**Central carbon metabolites across adipogenic differentiation of human SGBS cells**

SGBS cells are a human preadipocyte strain from a patient with Simpson-Golabi-Behmel syndrome, widely used as a model for human fat-cell differentiation. Confluent preadipocytes (day 0) were switched from serum-containing medium to serum-free medium with insulin, cortisol, triiodothyronine and transferrin, plus rosiglitazone, dexamethasone and IBMX for the first four days, and followed to mature lipid-laden adipocytes at day 12. Intermediates of glycolysis and the tricarboxylic acid cycle were measured by targeted negative-mode LC-MS/MS.

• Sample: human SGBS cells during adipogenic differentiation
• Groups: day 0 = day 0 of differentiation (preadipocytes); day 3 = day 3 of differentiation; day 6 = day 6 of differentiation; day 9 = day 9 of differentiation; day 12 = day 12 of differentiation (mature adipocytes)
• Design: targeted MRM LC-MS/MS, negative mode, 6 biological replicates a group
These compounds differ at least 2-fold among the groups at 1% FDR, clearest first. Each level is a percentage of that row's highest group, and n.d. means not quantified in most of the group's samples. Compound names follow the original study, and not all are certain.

• Glucose 6-phosphate [day 0 = 15, day 3 = 2, day 6 = 5, day 9 = 18, day 12 = 100]
• Fructose 6-phosphate [day 0 = 11, day 3 = <1, day 6 = 4, day 9 = 18, day 12 = 100]
• Fructose 1,6-bisphosphate [day 0 = 100, day 3 = 2, day 6 = 6, day 9 = 24, day 12 = 83]
• Aconitic acid [day 0 = 100, day 3 = 10, day 6 = 19, day 9 = 25, day 12 = 16]
• 2-Oxoglutaric acid [day 0 = 100, day 3 = 20, day 6 = 40, day 9 = 14, day 12 = 13]
• Succinic acid [day 0 = 100, day 3 = 17, day 6 = 23, day 9 = 15, day 12 = 13]
• 3-Phosphoglyceric acid [day 0 = 25, day 3 = 10, day 6 = 44, day 9 = 100, day 12 = 68]
• Phosphoenolpyruvic acid [day 0 = 31, day 3 = 12, day 6 = 51, day 9 = 100, day 12 = 78]
• Oxaloacetic acid [day 0 = 32, day 3 = 13, day 6 = 100, day 9 = 84, day 12 = 85]
• Citric acid [day 0 = 100, day 3 = 49, day 6 = 20, day 9 = 24, day 12 = 12]
• Acetyl-CoA [day 0 = 16, day 3 = 18, day 6 = 57, day 9 = 96, day 12 = 100]
• Fumaric acid [day 0 = 25, day 3 = 11, day 6 = 8, day 9 = 11, day 12 = 100]
• Malic acid [day 0 = 31, day 3 = 12, day 6 = 11, day 9 = 14, day 12 = 100]
• Pyruvic acid [day 0 = 34, day 3 = 100, day 6 = 27, day 9 = 55, day 12 = 75]

Citrate, cis-aconitate, 2-oxoglutarate and succinate are highest in preadipocytes, while acetyl-CoA climbs steadily and peaks late, consistent with growing demand for lipogenesis. Glucose 6-phosphate, fructose 6-phosphate, fumarate and malate all peak in mature day-12 adipocytes. Half of the intermediates, mostly glycolytic, are at their lowest at day 3, during the induction phase, while pyruvate peaks then. Day 0 cells were still in serum-containing medium, so the earliest changes combine the medium and hormone switch with differentiation itself.